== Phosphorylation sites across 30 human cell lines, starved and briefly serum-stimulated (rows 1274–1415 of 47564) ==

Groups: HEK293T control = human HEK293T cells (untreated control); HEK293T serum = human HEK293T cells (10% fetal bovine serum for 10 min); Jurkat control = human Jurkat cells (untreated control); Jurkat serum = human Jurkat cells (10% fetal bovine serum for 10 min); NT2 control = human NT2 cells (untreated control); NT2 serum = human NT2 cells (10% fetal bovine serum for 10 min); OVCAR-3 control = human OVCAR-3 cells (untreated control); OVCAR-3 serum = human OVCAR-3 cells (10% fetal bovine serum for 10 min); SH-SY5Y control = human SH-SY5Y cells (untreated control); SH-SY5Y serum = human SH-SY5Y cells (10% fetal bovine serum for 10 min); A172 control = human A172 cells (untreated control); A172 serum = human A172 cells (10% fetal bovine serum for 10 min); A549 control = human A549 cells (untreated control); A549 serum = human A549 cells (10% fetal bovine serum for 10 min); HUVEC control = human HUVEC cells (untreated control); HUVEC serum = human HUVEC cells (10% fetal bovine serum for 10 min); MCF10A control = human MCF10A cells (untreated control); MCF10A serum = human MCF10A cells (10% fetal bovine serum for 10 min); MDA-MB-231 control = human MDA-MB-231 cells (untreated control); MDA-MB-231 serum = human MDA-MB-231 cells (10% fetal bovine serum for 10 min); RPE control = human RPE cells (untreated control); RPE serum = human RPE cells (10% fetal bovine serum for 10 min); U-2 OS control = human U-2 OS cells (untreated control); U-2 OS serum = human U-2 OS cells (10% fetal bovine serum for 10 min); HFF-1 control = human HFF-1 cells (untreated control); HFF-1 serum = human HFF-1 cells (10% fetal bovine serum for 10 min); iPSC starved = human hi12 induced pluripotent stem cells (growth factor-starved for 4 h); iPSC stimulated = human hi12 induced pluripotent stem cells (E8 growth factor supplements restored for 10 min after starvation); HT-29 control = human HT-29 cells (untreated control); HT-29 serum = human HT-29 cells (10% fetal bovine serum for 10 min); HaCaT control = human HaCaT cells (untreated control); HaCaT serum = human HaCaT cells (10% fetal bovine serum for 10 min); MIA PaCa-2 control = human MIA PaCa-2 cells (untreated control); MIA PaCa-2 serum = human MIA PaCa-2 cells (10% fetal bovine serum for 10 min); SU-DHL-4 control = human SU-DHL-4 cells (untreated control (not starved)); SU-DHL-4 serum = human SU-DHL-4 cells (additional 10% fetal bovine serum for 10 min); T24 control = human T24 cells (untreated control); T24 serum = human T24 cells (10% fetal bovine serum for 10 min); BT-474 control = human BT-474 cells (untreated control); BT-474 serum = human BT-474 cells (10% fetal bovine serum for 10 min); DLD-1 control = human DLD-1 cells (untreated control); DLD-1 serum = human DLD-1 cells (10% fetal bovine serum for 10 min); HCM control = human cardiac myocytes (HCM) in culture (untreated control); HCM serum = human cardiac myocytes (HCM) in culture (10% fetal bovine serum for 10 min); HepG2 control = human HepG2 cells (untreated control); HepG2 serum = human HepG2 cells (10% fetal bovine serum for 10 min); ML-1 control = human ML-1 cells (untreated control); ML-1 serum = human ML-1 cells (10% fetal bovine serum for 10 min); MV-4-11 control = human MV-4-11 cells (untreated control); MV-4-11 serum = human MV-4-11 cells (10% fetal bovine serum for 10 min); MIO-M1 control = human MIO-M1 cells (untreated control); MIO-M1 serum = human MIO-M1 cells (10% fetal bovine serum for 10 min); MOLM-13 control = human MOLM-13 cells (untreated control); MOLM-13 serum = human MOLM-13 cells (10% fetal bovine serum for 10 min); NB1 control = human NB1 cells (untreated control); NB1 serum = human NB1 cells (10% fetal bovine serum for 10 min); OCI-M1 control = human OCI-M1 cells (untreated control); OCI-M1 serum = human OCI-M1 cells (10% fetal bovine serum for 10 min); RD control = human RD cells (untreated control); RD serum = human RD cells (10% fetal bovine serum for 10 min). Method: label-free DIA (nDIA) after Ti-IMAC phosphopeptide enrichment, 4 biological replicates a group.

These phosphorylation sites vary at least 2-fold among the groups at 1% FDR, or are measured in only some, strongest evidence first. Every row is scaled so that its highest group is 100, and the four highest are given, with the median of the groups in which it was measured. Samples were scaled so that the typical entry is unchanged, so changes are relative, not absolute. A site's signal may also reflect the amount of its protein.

- HNF4G S121 Hepatocyte nuclear factor 4-gamma [Q14541]; HT-29 control (100), HT-29 serum (99), HepG2 serum (71), HepG2 control (70), median of 24 (2)
- NHSL3 S971 NHS-like protein 3 [Q9P206]; ML-1 serum (100), RPE serum (75), OVCAR-3 serum (68), U-2 OS serum (57), median of 52 (8)
- RCSD1 S105 CapZ-interacting protein [Q6JBY9]; MV-4-11 serum (100), Jurkat control (92), Jurkat serum (88), MV-4-11 control (74), median of 20 (10)
- PLEKHA4 S229 Pleckstrin homology domain-containing family A member 4 [Q9H4M7]; HCM control (100), MIA PaCa-2 serum (84), RD control (79), RD serum (68), median of 38 (9)
- TRIOBP S1955 TRIO and F-actin-binding protein [Q9H2D6]; HUVEC control (100), HUVEC serum (87), RPE control (64), HFF-1 control (63), median of 60 (8)
- SHROOM1 S188 Protein Shroom1 [Q2M3G4]; MIO-M1 serum (100), HT-29 serum (79), HT-29 control (68), HepG2 serum (61), median of 46 (14)
- DEPTOR S244 DEP domain-containing mTOR-interacting protein [Q8TB45]; ML-1 control (100), ML-1 serum (66), HT-29 control (62), HCM control (61), median of 44 (4)
- SUGP2 S315 SURP and G-patch domain-containing protein 2 [Q8IX01]; SU-DHL-4 serum (100), SU-DHL-4 control (73), HepG2 serum (43), HepG2 control (34), median of 60 (3)
- BCL9L S934 B-cell CLL/lymphoma 9-like protein [Q86UU0]; A549 serum (100), MDA-MB-231 serum (70), MDA-MB-231 control (66), iPSC starved (58), median of 44 (22)
- CAVIN2 S293 Caveolae-associated protein 2 [O95810]; HUVEC control (100), HUVEC serum (93), HCM control (36), MCF10A control (35), median of 36 (7)
- NCOR1 S821 Nuclear receptor corepressor 1 [O75376]; HT-29 serum (100), MIA PaCa-2 serum (95), MIA PaCa-2 control (83), OVCAR-3 control (73), median of 50 (9)
- MYLK S1779 Myosin light chain kinase, smooth muscle [Q15746]; HFF-1 serum (100), HFF-1 control (67), RPE serum (27), MIO-M1 control (25), median of 22 (4)
- PLEKHA4 S675 Pleckstrin homology domain-containing family A member 4 [Q9H4M7]; HCM serum (100), HFF-1 serum (52), ML-1 serum (50), OVCAR-3 serum (30), median of 38 (2)
- WFS1 S32 Wolframin [O76024]; HFF-1 serum (100), HCM serum (75), HepG2 control (67), RPE serum (66), median of 50 (14)
- MEN1 S487 Menin [O00255]; T24 serum (100), SU-DHL-4 serum (56), MIA PaCa-2 serum (39), HT-29 serum (35), median of 50 (6)
- NAV1 S452 Neuron navigator 1 [Q8NEY1]; NB1 serum (100), RPE serum (95), RPE control (76), MIO-M1 serum (76), median of 46 (25)
- SEPTIN6 T418 Septin-6 [Q14141]; SH-SY5Y control (100), SH-SY5Y serum (70), SU-DHL-4 control (62), NB1 control (60), median of 56 (20)
- RASA2 S217 Ras GTPase-activating protein 2 [Q15283]; HFF-1 serum (100), RPE serum (45), HCM serum (30), MV-4-11 serum (29), median of 40 (3)
- DPYSL3 S522 Dihydropyrimidinase-related protein 3 [Q14195]; A172 control (100), A172 serum (79), RPE control (40), NB1 serum (39), median of 36 (19)
- RAD18 S99 E3 ubiquitin-protein ligase RAD18 [Q9NS91]; A172 control (100), A172 serum (98), OCI-M1 control (80), NB1 serum (79), median of 58 (34)
- GGA2 S233 ADP-ribosylation factor-binding protein GGA2 [Q9UJY4]; SU-DHL-4 serum (100), SU-DHL-4 control (77), HepG2 serum (15), HepG2 control (9), median of 34 (<1)
- ANLN S339 Anillin [Q9NQW6]; MIO-M1 serum (100), U-2 OS serum (38), OVCAR-3 control (26), OVCAR-3 serum (26), median of 36 (6)
- FGD4 S392 FYVE, RhoGEF and PH domain-containing protein 4 [Q96M96]; NT2 control (100), NT2 serum (89), HUVEC control (61), HUVEC serum (56), median of 28 (8)
- ARHGEF17 S914 Rho guanine nucleotide exchange factor 17 [Q96PE2]; HFF-1 control (100), HCM control (87), BT-474 control (73), MIO-M1 control (63), median of 54 (11)
- TTC7A S51 Tetratricopeptide repeat protein 7A [Q9ULT0]; HFF-1 control (100), ML-1 serum (93), ML-1 control (93), A549 control (77), median of 58 (24)
- AHNAK S1010 Neuroblast differentiation-associated protein AHNAK [Q09666]; HFF-1 control (100), HCM control (78), MIO-M1 serum (57), HFF-1 serum (53), median of 46 (6)
- STOX2 S886 Storkhead-box protein 2 [Q9P2F5]; NB1 serum (100), NB1 control (77), iPSC stimulated (16), SH-SY5Y serum (16), median of 28 (3)
- CIC S2282 Protein capicua homolog [Q96RK0]; U-2 OS serum (100), RPE serum (78), U-2 OS control (72), A172 serum (69), median of 56 (31)
- SH3KBP1 S410 SH3 domain-containing kinase-binding protein 1 [Q96B97]; ML-1 serum (100), ML-1 control (37), MIO-M1 serum (14), MDA-MB-231 serum (13), median of 44 (2)
- RAPGEF5 S225 Rap guanine nucleotide exchange factor 5 [Q92565]; SU-DHL-4 control (100), SU-DHL-4 serum (80), ML-1 serum (54), HepG2 control (43), median of 40 (11)
- SNX2 T104 Sorting nexin-2 [O60749]; HCM serum (100), HFF-1 serum (82), MCF10A serum (50), RPE serum (41), median of 56 (5)
- FAM83H S870 Protein FAM83H [Q6ZRV2]; HaCaT control (100), HaCaT serum (98), BT-474 control (40), BT-474 serum (38), median of 52 (7)
- PKN3 S544 Serine/threonine-protein kinase N3 [Q6P5Z2]; A172 control (100), MIA PaCa-2 control (97), HEK293T serum (82), HEK293T control (68), median of 52 (19)
- RAPH1 S571 Ras-associated and pleckstrin homology domains-containing protein 1 [Q70E73]; HFF-1 serum (100), MIO-M1 serum (62), MIA PaCa-2 serum (60), RPE serum (59), median of 54 (14)
- ABI2 T178 Abl interactor 2 [Q9NYB9]; HFF-1 control (100), MIA PaCa-2 control (99), HaCaT control (96), T24 control (93), median of 48 (18)
- ZNF106 S872 Zinc finger protein 106 [Q9H2Y7]; iPSC stimulated (100), NT2 serum (88), NT2 control (75), iPSC starved (69), median of 46 (4)
- MIDEAS S996 Mitotic deacetylase-associated SANT domain protein [Q6PJG2]; HaCaT control (100), T24 serum (83), HaCaT serum (83), SU-DHL-4 serum (82), median of 48 (3)
- RIGI S8 Antiviral innate immune response receptor RIG-I [O95786]; HUVEC control (100), HUVEC serum (98), OVCAR-3 serum (32), OVCAR-3 control (23), median of 44 (4)
- CRACDL S609 CRACD-like protein [Q6NV74]; BT-474 control (100), BT-474 serum (52), DLD-1 control (29), ML-1 control (20), median of 24 (<1)
- MAP1B S1785 Microtubule-associated protein 1B [P46821]; MIO-M1 control (100), HFF-1 control (96), HUVEC control (89), NB1 serum (86), median of 44 (27)
- MAP2 S1782 Microtubule-associated protein 2 [P11137]; SH-SY5Y control (100), SH-SY5Y serum (91), RD control (90), SU-DHL-4 serum (81), median of 48 (6)
- ADGRG6 S1189 Adhesion G-protein coupled receptor G6 [Q86SQ4]; MIA PaCa-2 serum (100), MIA PaCa-2 control (84), MCF10A serum (54), HUVEC control (48), median of 36 (7)
- API5 S464 Apoptosis inhibitor 5 [Q9BZZ5]; HaCaT control (100), SU-DHL-4 control (77), HaCaT serum (73), SU-DHL-4 serum (64), median of 60 (2)
- PHF6 S155 PHD finger protein 6 [Q8IWS0]; OCI-M1 serum (100), OCI-M1 control (68), Jurkat control (66), iPSC stimulated (59), median of 54 (9)
- NDRG2 S350 Protein NDRG2 [Q9UN36]; HepG2 control (100), HepG2 serum (86), MOLM-13 control (24), U-2 OS control (17), median of 32 (8)
- DENND2A S246 DENN domain-containing protein 2A [Q9ULE3]; HFF-1 control (100), HFF-1 serum (47), RPE control (36), RD control (31), median of 28 (5)
- DPYSL3 S539 Dihydropyrimidinase-related protein 3 [Q14195]; HFF-1 control (100), HFF-1 serum (74), RPE control (53), HCM control (50), median of 24 (20)
- MTM1 S588 Myotubularin [Q13496]; MCF10A serum (100), MV-4-11 serum (99), MOLM-13 serum (90), HepG2 serum (86), median of 44 (23)
- UBTD1 S164 Ubiquitin domain-containing protein 1 [Q9HAC8]; RPE control (100), HUVEC control (93), HUVEC serum (79), RPE serum (69), median of 46 (14)
- SEPTIN6 S388 Septin-6 [Q14141]; SU-DHL-4 control (100), SU-DHL-4 serum (94), NB1 serum (49), NB1 control (38), median of 46 (4)
- CAVIN1 S366 Caveolae-associated protein 1 [Q6NZI2]; HFF-1 control (100), HFF-1 serum (97), RPE serum (97), U-2 OS serum (68), median of 36 (9)
- AHNAK2 S593 Protein AHNAK2 [Q8IVF2]; A172 control (100), A172 serum (86), A549 control (84), A549 serum (73), median of 46 (16)
- MYBL2 T538 Myb-related protein B [P10244]; NB1 control (100), NB1 serum (52), SH-SY5Y control (48), HEK293T control (44), median of 54 (11)
- GOLM2 S332 Protein GOLM2 [Q6P4E1]; HFF-1 control (100), HFF-1 serum (79), RPE control (57), RPE serum (47), median of 36 (6)
- PPP1R13L S280 RelA-associated inhibitor [Q8WUF5]; HaCaT control (100), RPE control (100), HUVEC serum (46), BT-474 control (44), median of 60 (12)
- ITPKB S49 Inositol-trisphosphate 3-kinase B [P27987]; MCF10A serum (100), OVCAR-3 serum (45), NB1 serum (44), BT-474 serum (42), median of 54 (7)
- ARHGEF40 S931 Rho guanine nucleotide exchange factor 40 [Q8TER5]; U-2 OS control (100), HepG2 serum (79), U-2 OS serum (73), HepG2 control (72), median of 56 (22)
- MAP7D1 S273 MAP7 domain-containing protein 1 [Q3KQU3]; RPE control (100), HFF-1 control (84), HCM control (81), A172 control (78), median of 58 (33)
- ARAP3 S1480 Arf-GAP with Rho-GAP domain, ANK repeat and PH domain-containing protein 3 [Q8WWN8]; HUVEC serum (100), HUVEC control (48), MCF10A serum (37), MCF10A control (36), median of 52 (6)
- MAP1A S986 Microtubule-associated protein 1A [P78559]; HCM control (100), HCM serum (62), RD serum (56), RD control (55), median of 40 (10)
- NEBL S953 Nebulette [O76041]; DLD-1 serum (100), MCF10A serum (72), ML-1 serum (64), BT-474 serum (62), median of 28 (3)
- SLC6A15 S701 Sodium-dependent neutral amino acid transporter B(0)AT2 [Q9H2J7]; HEK293T control (100), HEK293T serum (75), MCF10A control (39), MCF10A serum (27), median of 24 (12)
- CAMSAP2 S1019 Calmodulin-regulated spectrin-associated protein 2 [Q08AD1]; NB1 control (100), NB1 serum (96), A172 serum (44), A172 control (42), median of 56 (14)
- EHD1 S355 EH domain-containing protein 1 [Q9H4M9]; HCM control (100), HCM serum (98), SU-DHL-4 control (65), HFF-1 serum (49), median of 58 (2)
- ANXA2 Y24 Annexin A2 [P07355]; MCF10A serum (100), MCF10A control (76), HUVEC serum (39), HUVEC control (32), median of 44 (6)
- MTCL1 S776 Microtubule cross-linking factor 1 [Q9Y4B5]; T24 control (100), A549 control (23), HUVEC serum (20), RPE serum (20), median of 46 (4)
- NFATC2 S255 Nuclear factor of activated T-cells, cytoplasmic 2 [Q13469]; SU-DHL-4 serum (100), SU-DHL-4 control (78), MOLM-13 control (53), MOLM-13 serum (46), median of 22 (3)
- NES S820 Nestin [P48681]; RD serum (100), HUVEC serum (99), RD control (96), HUVEC control (88), median of 36 (26)
- SYNPO2 S604 Synaptopodin-2 [Q9UMS6]; HFF-1 serum (100), HCM serum (83), SH-SY5Y control (34), HCM control (34), median of 26 (1)
- GPRIN1 S776 G protein-regulated inducer of neurite outgrowth 1 [Q7Z2K8]; NB1 control (100), NB1 serum (92), SH-SY5Y control (27), SH-SY5Y serum (26), median of 52 (3)
- CALD1 S131 Caldesmon [Q05682]; HFF-1 control (100), HCM control (76), HCM serum (71), MIO-M1 control (67), median of 44 (4)
- WDR47 S297 WD repeat-containing protein 47 [O94967]; NB1 control (100), NB1 serum (92), HUVEC control (51), HUVEC serum (46), median of 54 (14)
- TJP3 S591 Tight junction protein ZO-3 [O95049]; HT-29 control (100), HT-29 serum (99), BT-474 control (50), BT-474 serum (45), median of 24 (3)
- ARHGEF16 S208 Rho guanine nucleotide exchange factor 16 [Q5VV41]; OVCAR-3 control (100), MCF10A serum (97), OVCAR-3 serum (79), HepG2 serum (34), median of 38 (10)
- ZNF608 T481 Zinc finger protein 608 [Q9ULD9]; SU-DHL-4 control (100), SU-DHL-4 serum (87), U-2 OS control (41), ML-1 control (34), median of 46 (5)
- DMXL1 S324 DmX-like protein 1 [Q9Y485]; MCF10A control (100), MCF10A serum (83), ML-1 serum (65), ML-1 control (54), median of 58 (14)
- FAM83H S892 Protein FAM83H [Q6ZRV2]; HaCaT control (100), BT-474 serum (96), BT-474 control (93), HaCaT serum (86), median of 50 (11)
- COBLL1 S222 Cordon-bleu protein-like 1 [Q53SF7]; MCF10A control (100), MCF10A serum (65), HaCaT serum (55), HepG2 control (32), median of 22 (6)
- GOLM2 S366 Protein GOLM2 [Q6P4E1]; RPE serum (100), RPE control (57), A549 serum (55), A549 control (50), median of 42 (6)
- KIF4A S1001 Chromosome-associated kinesin KIF4A [O95239]; U-2 OS control (100), HaCaT serum (86), OVCAR-3 control (77), U-2 OS serum (77), median of 58 (39)
- ATRX S1992 Transcriptional regulator ATRX [P46100]; T24 serum (100), MIA PaCa-2 control (83), SH-SY5Y serum (81), HaCaT control (66), median of 52 (33)
- FARP1 S872 FERM, ARHGEF and pleckstrin domain-containing protein 1 [Q9Y4F1]; HFF-1 serum (100), HFF-1 control (58), BT-474 serum (32), BT-474 control (31), median of 48 (6)
- KIF26B S1006 Kinesin-like protein KIF26B [Q2KJY2]; NB1 control (100), NB1 serum (81), HFF-1 control (41), SH-SY5Y control (30), median of 32 (<1)
- CYS1 T34 Cystin-1 [Q717R9]; MIO-M1 serum (100), HFF-1 serum (89), HFF-1 control (77), MIO-M1 control (71), median of 18 (6)
- SRRM1 S694 Serine/arginine repetitive matrix protein 1 [Q8IYB3]; Jurkat control (100), HEK293T control (84), SU-DHL-4 serum (75), Jurkat serum (72), median of 52 (13)
- MAP7 S365 Ensconsin [Q14244]; A549 control (100), HT-29 control (100), A549 serum (84), HT-29 serum (78), median of 50 (3)
- NHSL2 S1034 NHS-like protein 2 [Q5HYW2]; ML-1 serum (100), NB1 serum (88), HCM serum (88), NB1 control (83), median of 34 (8)
- EXOSC10 T846 Exosome complex component 10 [Q01780]; OCI-M1 control (100), OCI-M1 serum (93), T24 control (83), MOLM-13 serum (48), median of 56 (21)
- ERBB2 T1166 Receptor tyrosine-protein kinase erbB-2 [P04626]; BT-474 control (100), BT-474 serum (90), iPSC starved (8), NT2 control (8), median of 46 (2)
- STRAP S312 Serine-threonine kinase receptor-associated protein [Q9Y3F4]; NT2 serum (100), HEK293T serum (76), MOLM-13 control (71), Jurkat serum (68), median of 52 (22)
- KRT8 S74 Keratin, type II cytoskeletal 8 [P05787]; HT-29 serum (100), HT-29 control (85), A549 control (42), A549 serum (34), median of 38 (10)
- DENND1A S520 DENN domain-containing protein 1A [Q8TEH3]; MV-4-11 serum (100), MV-4-11 control (98), MDA-MB-231 serum (97), HFF-1 serum (95), median of 60 (14)
- CASP8AP2 S1537 CASP8-associated protein 2 [Q9UKL3]; SH-SY5Y serum (100), MDA-MB-231 serum (60), Jurkat control (57), MOLM-13 control (52), median of 54 (9)
- CDC25B S160 M-phase inducer phosphatase 2 [P30305]; T24 control (100), BT-474 control (51), T24 serum (51), BT-474 serum (43), median of 56 (6)
- PKP4 S273 Plakophilin-4 [Q99569]; HFF-1 control (100), HT-29 serum (96), HepG2 serum (95), HT-29 control (91), median of 52 (33)
- PRKCD S645 Protein kinase C delta type [Q05655]; SU-DHL-4 control (100), SU-DHL-4 serum (96), HT-29 serum (50), MCF10A control (46), median of 60 (11)
- FMNL2 S171 Formin-like protein 2 [Q96PY5]; MIA PaCa-2 control (100), SH-SY5Y control (89), MIA PaCa-2 serum (66), NT2 control (44), median of 34 (8)
- TFRC S34 Transferrin receptor protein 1 [P02786]; OVCAR-3 control (100), OVCAR-3 serum (65), Jurkat control (41), NT2 control (18), median of 50 (3)
- CDT1 S73 DNA replication factor Cdt1 [Q9H211]; MV-4-11 serum (100), MV-4-11 control (97), DLD-1 serum (19), OCI-M1 serum (13), median of 52 (2)
- ENTR1 S247 Endosome-associated-trafficking regulator 1 [Q96C92]; A172 serum (100), HUVEC serum (92), A172 control (91), OVCAR-3 serum (86), median of 58 (32)
- KANK2 T14 and/or S19 KN motif and ankyrin repeat domain-containing protein 2 [Q63ZY3]; HFF-1 control (100), HFF-1 serum (90), RPE control (62), HCM serum (46), median of 60 (3)
- SEC16A S1398 Protein transport protein Sec16A [O15027]; BT-474 serum (100), BT-474 control (97), DLD-1 control (42), A172 control (31), median of 54 (7)
- SACS S4264 Sacsin [Q9NZJ4]; HUVEC serum (100), HUVEC control (83), HFF-1 serum (77), HCM serum (76), median of 54 (30)
- TNS1 S1024 Tensin-1 [Q9HBL0]; HFF-1 serum (100), HCM serum (94), HUVEC control (85), HFF-1 control (76), median of 44 (4)
- SEMA4B S813 Semaphorin-4B [Q9NPR2]; ML-1 serum (100), ML-1 control (42), T24 control (20), T24 serum (15), median of 40 (3)
- TRERF1 T709 Transcriptional-regulating factor 1 [Q96PN7]; MOLM-13 serum (100), MOLM-13 control (93), iPSC stimulated (91), MIA PaCa-2 serum (78), median of 44 (6)
- BAG3 T406 BAG family molecular chaperone regulator 3 [O95817]; A172 control (100), A172 serum (95), HaCaT serum (74), U-2 OS serum (70), median of 36 (28)
- SNTB2 S95 Beta-2-syntrophin [Q13425]; HFF-1 control (100), HFF-1 serum (89), HCM control (66), HCM serum (65), median of 60 (16)
- CENPC S528 Centromere protein C [Q03188]; SU-DHL-4 serum (100), MIO-M1 serum (96), MOLM-13 serum (90), MOLM-13 control (81), median of 56 (10)
- NEFM S680 and/or S685 Neurofilament medium polypeptide [P07197]; NB1 serum (100), NB1 control (100), SH-SY5Y control (39), HEK293T control (38), median of 16 (15)
- WNK1 S19 Serine/threonine-protein kinase WNK1 [Q9H4A3]; MOLM-13 serum (100), MOLM-13 control (90), MDA-MB-231 serum (77), T24 control (70), median of 58 (20)
- CDC20 S41 Cell division cycle protein 20 homolog [Q12834]; NT2 control (100), T24 control (95), MIO-M1 control (94), iPSC starved (91), median of 60 (34)
- FARP1 S427 FERM, ARHGEF and pleckstrin domain-containing protein 1 [Q9Y4F1]; HFF-1 control (100), HFF-1 serum (49), HepG2 control (38), HepG2 serum (37), median of 50 (11)
- TRMT44 S533 Probable tRNA (uracil-O(2)-)-methyltransferase [Q8IYL2]; Jurkat control (100), Jurkat serum (79), MOLM-13 serum (42), MOLM-13 control (31), median of 40 (6)
- NSUN2 S593 RNA cytosine C(5)-methyltransferase NSUN2 [Q08J23]; SU-DHL-4 serum (100), OCI-M1 control (86), OCI-M1 serum (79), SU-DHL-4 control (68), median of 46 (7)
- ARHGEF40 T371 Rho guanine nucleotide exchange factor 40 [Q8TER5]; T24 control (100), T24 serum (52), HaCaT control (50), SH-SY5Y control (47), median of 54 (7)
- NOP2 S67 28S rRNA (cytosine(4447)-C(5))-methyltransferase [P46087]; NT2 control (100), Jurkat control (97), SU-DHL-4 control (82), SU-DHL-4 serum (70), median of 56 (19)
- AMOTL1 S269 Angiomotin-like protein 1 [Q8IY63]; HCM control (100), HFF-1 control (62), NB1 control (53), HCM serum (53), median of 48 (6)
- PDXDC1 S736 Pyridoxal-dependent decarboxylase domain-containing protein 1 [Q6P996]; ML-1 control (100), ML-1 serum (72), MIO-M1 control (63), A549 serum (50), median of 60 (17)
- EAF2 S154 ELL-associated factor 2 [Q96CJ1]; MV-4-11 serum (100), MV-4-11 control (96), MOLM-13 serum (81), MOLM-13 control (75), median of 38 (8)
- TBKBP1 S365 TANK-binding kinase 1-binding protein 1 [A7MCY6]; NT2 serum (100), HUVEC control (96), RD control (89), NT2 control (75), median of 46 (16)
- KLHDC4 S62 Kelch domain-containing protein 4 [Q8TBB5]; MV-4-11 serum (100), Jurkat control (70), MOLM-13 control (69), MOLM-13 serum (66), median of 28 (3)
- KIF26B S1762 Kinesin-like protein KIF26B [Q2KJY2]; NB1 control (100), NB1 serum (83), SH-SY5Y control (62), SH-SY5Y serum (58), median of 20 (1)
- RSF1 S524 Remodeling and spacing factor 1 [Q96T23]; OVCAR-3 control (100), NT2 control (100), NT2 serum (75), OVCAR-3 serum (74), median of 54 (6)
- LUZP1 S820 Leucine zipper protein 1 [Q86V48]; MCF10A serum (100), HUVEC serum (80), iPSC stimulated (57), ML-1 serum (57), median of 46 (15)
- ARHGEF17 S383 Rho guanine nucleotide exchange factor 17 [Q96PE2]; HFF-1 control (100), MIO-M1 control (43), A172 control (40), OVCAR-3 control (35), median of 50 (7)
- AHNAK S698 Neuroblast differentiation-associated protein AHNAK [Q09666]; HFF-1 serum (100), MIO-M1 serum (65), HCM serum (37), HaCaT serum (30), median of 46 (6)
- CAPRIN2 S566 Caprin-2 [Q6IMN6]; MIA PaCa-2 control (100), MIA PaCa-2 serum (91), RPE control (21), NT2 control (20), median of 46 (2)
- HR S416 Lysine-specific demethylase hairless [O43593]; HaCaT control (100), NB1 serum (93), NB1 control (91), HaCaT serum (81), median of 24 (7)
- FMN2 S93 Formin-2 [Q9NZ56]; HFF-1 control (100), HFF-1 serum (14), NB1 control (8), MIO-M1 control (6), median of 16 (<1)
- F11R S296 Junctional adhesion molecule A [Q9Y624]; NT2 control (100), HepG2 serum (91), HepG2 control (88), OVCAR-3 control (85), median of 30 (33)
- DISP2 S1252 Protein dispatched homolog 2 [A7MBM2]; ML-1 serum (100), HaCaT serum (95), ML-1 control (87), HaCaT control (73), median of 58 (6)
- CHAMP1 S177 Chromosome alignment-maintaining phosphoprotein 1 [Q96JM3]; OCI-M1 control (100), NT2 control (83), A172 serum (75), SH-SY5Y control (71), median of 50 (25)
- GIT1 S508 ARF GTPase-activating protein GIT1 [Q9Y2X7]; HUVEC serum (100), HUVEC control (93), HFF-1 serum (51), RPE control (40), median of 54 (12)
- ILF3 T592 Interleukin enhancer-binding factor 3 [Q12906]; OCI-M1 control (100), OCI-M1 serum (91), MIA PaCa-2 serum (83), MIA PaCa-2 control (72), median of 60 (28)
- LRCH4 S513 Leucine-rich repeat and calponin homology domain-containing protein 4 [O75427]; HT-29 control (100), HCM control (67), HFF-1 control (66), HT-29 serum (60), median of 44 (16)
- LIPE S855 Hormone-sensitive lipase [Q05469]; HT-29 serum (100), HT-29 control (96), MCF10A control (34), MCF10A serum (21), median of 52 (5)
- MISP T287 Mitotic interactor and substrate of PLK1 [Q8IVT2]; A549 serum (100), DLD-1 serum (99), A549 control (62), DLD-1 control (55), median of 26 (14)
- JUND S255 Transcription factor JunD [P17535]; MOLM-13 control (100), MOLM-13 serum (88), OCI-M1 control (71), OCI-M1 serum (55), median of 58 (9)
- CALD1 S783 Caldesmon [Q05682]; HCM control (100), HFF-1 serum (79), HCM serum (76), HFF-1 control (53), median of 36 (2)
- RASGRP2 S576 RAS guanyl-releasing protein 2 [Q7LDG7]; MOLM-13 serum (100), MOLM-13 control (94), MV-4-11 control (59), MV-4-11 serum (47), median of 34 (1)
- CCDC85A S313 Coiled-coil domain-containing protein 85A [Q96PX6]; MIO-M1 serum (100), MIO-M1 control (97), HUVEC control (80), HUVEC serum (78), median of 22 (30)